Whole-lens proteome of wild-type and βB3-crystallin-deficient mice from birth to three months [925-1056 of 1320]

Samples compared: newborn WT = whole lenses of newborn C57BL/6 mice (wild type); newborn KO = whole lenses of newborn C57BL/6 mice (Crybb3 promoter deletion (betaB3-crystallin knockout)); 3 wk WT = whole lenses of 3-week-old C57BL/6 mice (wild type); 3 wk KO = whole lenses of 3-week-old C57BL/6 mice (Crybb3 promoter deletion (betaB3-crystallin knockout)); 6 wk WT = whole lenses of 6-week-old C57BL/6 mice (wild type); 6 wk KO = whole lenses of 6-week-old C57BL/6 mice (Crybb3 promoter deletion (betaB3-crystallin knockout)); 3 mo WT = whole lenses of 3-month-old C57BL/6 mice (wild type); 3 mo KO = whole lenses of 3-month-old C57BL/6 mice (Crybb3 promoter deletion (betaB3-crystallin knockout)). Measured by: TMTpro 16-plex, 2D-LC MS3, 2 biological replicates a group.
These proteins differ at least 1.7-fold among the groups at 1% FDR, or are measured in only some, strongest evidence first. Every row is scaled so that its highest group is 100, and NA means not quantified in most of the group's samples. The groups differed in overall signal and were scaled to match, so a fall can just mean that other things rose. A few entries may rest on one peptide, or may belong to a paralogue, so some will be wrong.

Gene	Accession	Protein	newborn WT	newborn KO	3 wk WT	3 wk KO	6 wk WT	6 wk KO	3 mo WT	3 mo KO
Sdsl	Q8R238	Serine dehydratase-like	43	54	90	88	90	91	99	100
Ddx23	D3Z0M9	RNA helicase	92	73	99	52	92	45	100	57
Psmd4	O35226	26S proteasome non-ATPase regulatory subunit 4	92	100	76	74	51	62	47	44
Maged1	Q9QYH6	Melanoma-associated antigen D1	51	58	68	89	66	86	81	100
Dtna	Q9D2N4	Dystrobrevin alpha	71	65	61	67	36	100	32	30
Exosc4	Q921I9	Exosome complex component RRP41	100	75	55	51	42	42	34	40
Edc4	Q3UJB9	Enhancer of mRNA-decapping protein 4	100	88	60	50	48	50	48	42
Rps24	P62849	Small ribosomal subunit protein eS24	93	100	74	77	60	68	51	61
Scp2	P32020	Sterol carrier protein 2	90	100	77	71	57	70	50	48
Gfap	P03995	Glial fibrillary acidic protein	29	30	88	95	91	100	82	94
Nudt16	Q6P3D0	U8 snoRNA-decapping enzyme	42	53	57	78	71	85	78	100
Glod4	Q9CPV4	Glyoxalase domain-containing protein 4	54	55	74	75	83	90	93	100
Nme1	P15532	Nucleoside diphosphate kinase A	50	56	77	83	82	92	96	100
Grhpr	Q91Z53	Glyoxylate reductase/hydroxypyruvate reductase	49	57	62	63	75	82	100	100
Rps10	P63325	Small ribosomal subunit protein eS10	97	100	75	76	61	67	57	64
Prkaca	P05132	cAMP-dependent protein kinase catalytic subunit alpha	48	46	61	66	82	82	100	96
Macroh2a1	Q9QZQ8	Core histone macro-H2A.1	100	88	57	49	52	52	47	51
Srp68	Q8BMA6	Signal recognition particle subunit SRP68	100	94	79	71	60	58	35	57
Specc1	Q5SXY1	Cytospin-B	88	100	71	49	36	61	46	46
Surf4	Q64310	Surfeit locus protein 4	43	40	50	51	63	82	98	100
Sf3b6	P59708	Splicing factor 3B subunit 6	100	81	45	36	45	42	39	37
Hspa9	P38647	Stress-70 protein, mitochondrial	100	96	73	70	63	59	57	58
Tubb6	Q922F4	Tubulin beta-6 chain	51	68	81	100	74	100	65	76
Hm13	Q9D8V0	Signal peptide peptidase	100	100	78	66	52	60	58	38
Cd47	Q61735	Leukocyte surface antigen CD47	44	50	64	72	78	100	81	94
Epb41	P48193	Protein 4.1	52	55	76	73	97	80	100	92
Nagk	Q9QZ08	N-acetyl-D-glucosamine kinase	43	43	65	64	73	77	100	94
Wdr5	P61965	WD repeat-containing protein 5	100	81	58	54	32	37	59	39
Prrc1	Q3UPH1	Protein PRRC1	100	98	75	64	59	52	52	57
Spta1	P08032	Spectrin alpha chain, erythrocytic 1	99	100	85	55	46	31	60	38
Sdha	Q8K2B3	Succinate dehydrogenase [ubiquinone] flavoprotein subunit, mitochondrial	100	90	57	51	54	46	49	45
Lig3	P97386	DNA ligase 3	100	91	55	39	42	40	49	51
Cfl2	P45591	Cofilin-2	53	55	77	79	89	92	100	98
Eml2	Q7TNG5	Echinoderm microtubule-associated protein-like 2	52	54	81	75	91	88	100	97
Ttc1	Q91Z38	Tetratricopeptide repeat protein 1	94	100	67	78	60	55	40	50
Ctnnd1	P30999	Catenin delta-1	100	95	52	51	41	65	33	53
Lypla1	P97823	Acyl-protein thioesterase 1	52	52	62	74	78	87	92	100
Avil	O88398	Advillin	49	48	67	75	75	75	98	100
Sh3bgrl	Q9JJU8	Adapter Sh3bgrl	100	84	73	59	59	46	40	44
Washc3	Q9CR27	WASH complex subunit 3	47	57	82	91	95	100	91	92
Dipk2a	Q3USZ8	Divergent protein kinase domain 2A	47	49	98	72	100	62	96	76
Prkacb	P68181	cAMP-dependent protein kinase catalytic subunit beta	47	49	74	77	88	82	92	100
Fryl	F8VQ05	FRY like transcription coactivator	89	100	94	99	67	84	46	65
Ggct	Q9D7X8	Gamma-glutamylcyclotransferase	46	50	90	100	80	78	73	80
Emc7	Q9EP72	Endoplasmic reticulum membrane protein complex subunit 7	100	97	63	69	50	47	52	44
Ruvbl2	Q9WTM5	RuvB-like 2	100	90	68	65	57	56	56	53
Pfn2	Q9JJV2	Profilin-2	54	46	62	64	79	81	99	100
Smarca5	Q91ZW3	SWI/SNF-related matrix-associated actin-dependent regulator of chromatin subfamily A member 5	100	68	40	44	40	35	33	34
Ndufs2	Q91WD5	NADH dehydrogenase [ubiquinone] iron-sulfur protein 2, mitochondrial	100	91	56	46	52	52	51	57
Rps27l	Q6ZWY3	Small ribosomal subunit protein eS27-like	100	87	67	71	59	61	45	59
Dnm3	Q8BZ98	Dynamin-3	38	54	80	100	85	88	85	99
Dhx32	Q8BZS9	Putative pre-mRNA-splicing factor ATP-dependent RNA helicase DHX32	51	55	63	56	81	76	100	80
Atp5mc2	P56383	ATP synthase F(0) complex subunit C2, mitochondrial	100	82	65	65	60	49	61	54
Clptm1	Q8VBZ3	Putative lipid scramblase CLPTM1	92	100	38	54	43	36	33	68
Wbp2	P97765	WW domain-binding protein 2	54	50	66	68	83	79	100	99
Antkmt	Q501J2	Adenine nucleotide translocase lysine N-methyltransferase	43	45	62	61	86	69	100	83
Cops4	O88544	COP9 signalosome complex subunit 4	53	59	72	75	83	83	96	100
Coro7	Q9D2V7	Coronin-7	94	100	63	45	74	39	40	50
Stat1	P42225	Signal transducer and activator of transcription 1	53	53	78	84	100	96	71	73
Nln	Q91YP2	Neurolysin, mitochondrial	42	38	69	48	76	86	100	85
Cyrib	Q921M7	CYFIP-related Rac1 interactor B	48	55	70	69	83	83	94	100
Hnrnpc	Q9Z204	Heterogeneous nuclear ribonucleoproteins C1/C2	100	82	63	67	62	69	53	55
Osbpl9	A2A8Z1	Oxysterol-binding protein-related protein 9	100	96	76	66	55	64	51	40
Fnta	Q61239	Protein farnesyltransferase/geranylgeranyltransferase type-1 subunit alpha	50	58	72	84	81	82	98	100
Cops5	O35864	COP9 signalosome complex subunit 5	52	54	76	77	86	82	90	100
Trim33	Q99PP7	E3 ubiquitin-protein ligase TRIM33	100	93	55	63	84	67	40	34
Vit	Q8VHI5	Vitrin	100	90	71	69	63	58	34	40
Spart	Q8R1X6	Spartin	95	100	85	99	68	74	56	59
Ndufa10	Q99LC3	NADH dehydrogenase [ubiquinone] 1 alpha subcomplex subunit 10, mitochondrial	100	84	67	51	60	57	52	53
L3hypdh	Q9CXA2	Trans-L-3-hydroxyproline dehydratase	43	42	53	49	89	70	88	100
Bub3	Q9WVA3	Mitotic checkpoint protein BUB3	100	71	40	48	45	37	37	43
Cops2	P61202	COP9 signalosome complex subunit 2	54	63	76	80	84	86	95	100
Ppp2r5d	Q7TNL5	Serine/threonine-protein phosphatase 2A 56 kDa regulatory subunit	100	85	46	59	39	45	42	48
Synm	Q70IV5	Synemin	47	56	67	92	87	100	95	88
Aamdc	Q8R0P4	Mth938 domain-containing protein	34	40	55	58	77	79	90	100
Bag3	Q9JLV1	BAG family molecular chaperone regulator 3	52	40	91	100	100	85	78	72
Pfn1	P62962	Profilin-1	55	62	85	89	99	100	98	95
Rap1a	P62835	Ras-related protein Rap-1A	44	51	58	80	75	85	100	100
Etfa	Q99LC5	Electron transfer flavoprotein subunit alpha, mitochondrial	100	94	75	75	57	64	54	54
Setd3	Q91WC0	Actin-histidine N-methyltransferase	95	97	100	81	76	61	55	46
Slc20a2	Q80UP8	Sodium-dependent phosphate transporter 2	87	100	98	90	84	61	41	40
Pxn	Q8VI36	Paxillin	100	100	63	61	54	47	40	39
Znf185	Q62394	Zinc finger protein 185	100	85	62	51	54	41	49	59
Hnrnpk	P61979	Heterogeneous nuclear ribonucleoprotein K	100	72	52	48	45	47	46	44
Rps8	P62242	Small ribosomal subunit protein eS8	100	98	71	76	64	68	55	63
Cdc42	P60766	Cell division control protein 42 homolog	57	59	65	74	74	79	93	100
Sf3b2	Q3UJB0	Splicing factor 3B subunit 2	100	85	50	49	47	51	51	53
Eif3j1	Q3UGC7	Eukaryotic translation initiation factor 3 subunit J-A	85	100	86	75	62	64	51	48
Prdx2	Q61171	Peroxiredoxin-2	57	55	70	74	80	83	92	100
Dnajb2	Q9QYI5	DnaJ homolog subfamily B member 2	42	52	93	96	100	87	71	66
Rrbp1	Q99PL5	Ribosome-binding protein 1	100	93	82	75	71	68	61	48
Smco3	Q8BQM7	Single-pass membrane and coiled-coil domain-containing protein 3	52	59	88	96	90	95	100	100
Igf2bp2	Q5SF07	Insulin-like growth factor 2 mRNA-binding protein 2	98	100	69	70	59	51	56	54
Adh5	P28474	Alcohol dehydrogenase class-3	52	54	66	75	83	92	100	99
Rnmt	Q9D0L8	mRNA cap guanine-N(7) methyltransferase	100	77	55	48	56	42	34	38
Git2	Q9JLQ2	ARF GTPase-activating protein GIT2	97	100	64	58	42	48	46	48
Trappc2	Q9CQP2	Trafficking protein particle complex subunit 2	40	34	54	57	61	61	77	100
Eno2	P17183	Gamma-enolase	46	40	74	74	100	80	94	70
Psma3	O70435	Proteasome subunit alpha type-3	55	62	73	78	81	88	90	100
Rbm26	Q6NZN0	RNA-binding protein 26	100	88	36	68	57	61	77	66
Stxbp1	O08599	Syntaxin-binding protein 1	53	37	64	49	100	72	96	90
Kras	P32883	GTPase KRas	51	50	62	59	80	71	100	89
Atp6v1e1	P50518	V-type proton ATPase subunit E 1	56	60	71	73	84	82	83	100
Eri3	Q8C460	ERI1 exoribonuclease 3	54	54	69	75	89	85	100	98
Fcho2	Q3UQN2	F-BAR domain only protein 2	100	99	69	68	60	53	51	38
Eef1akmt1	Q9CY45	EEF1A lysine methyltransferase 1	43	61	66	83	75	88	93	100
Myef2	Q8C854	Myelin expression factor 2	100	74	56	48	50	44	41	44
Uchl5	Q9WUP7	Ubiquitin carboxyl-terminal hydrolase isozyme L5	97	100	90	86	69	74	52	61
Tbcd	Q8BYA0	Tubulin-specific chaperone D	56	61	87	92	93	94	99	100
Got1	P05201	Aspartate aminotransferase, cytoplasmic	66	53	87	63	100	61	93	66
Rab8b	P61028	Ras-related protein Rab-8B	61	50	41	53	62	64	75	100
Ddx46	Q569Z5	Probable ATP-dependent RNA helicase DDX46	100	80	54	38	50	39	52	82
Gmfb	Q9CQI3	Glia maturation factor beta	50	54	74	71	90	82	95	100
Atp6v1h	Q8BVE3	V-type proton ATPase subunit H	62	52	77	66	91	84	100	97
Rbbp7	Q60973	Histone-binding protein RBBP7	100	90	63	66	55	49	49	51
Ap3b2	Q9JME5	AP-3 complex subunit beta-2	100	82	73	55	53	53	42	43
Pgm3	Q9CYR6	Phosphoacetylglucosamine mutase	54	58	72	73	81	81	94	100
Gnb1	P62874	Guanine nucleotide-binding protein G(I)/G(S)/G(T) subunit beta-1	55	50	72	68	100	81	93	90
Psmb6	Q60692	Proteasome subunit beta type-6	51	52	71	73	84	86	89	100
Psma2	P49722	Proteasome subunit alpha type-2	56	60	65	74	74	82	88	100
Ywhag	P61982	14-3-3 protein gamma	54	60	69	72	85	84	93	100
Mgarp	Q8VI64	Protein MGARP	41	55	81	87	87	100	83	91
Dynll1	P63168	Dynein light chain 1, cytoplasmic	77	64	100	81	83	67	76	56
Isyna1	Q9JHU9	Inositol-3-phosphate synthase 1	100	82	62	74	61	44	55	48
Actr3	Q99JY9	Actin-related protein 3	58	60	69	71	81	86	98	100
Tubg1	P83887	Tubulin gamma-1 chain	51	42	66	53	52	70	89	100
Tex264	E9Q137	Testis-expressed protein 264 homolog	80	100	53	55	44	39	53	37
Elp2	Q91WG4	Elongator complex protein 2	100	96	67	63	42	44	44	44
Sesn1	P58006	Sestrin-1	48	51	86	91	100	86	93	92
Ccdc124	Q9D8X2	Coiled-coil domain-containing protein 124	100	93	83	87	74	50	42	42
Rbm8a	Q9CWZ3	RNA-binding protein 8A	100	89	99	92	84	66	52	43
Ube2n	P61089	Ubiquitin-conjugating enzyme E2 N	63	57	77	82	91	88	95	100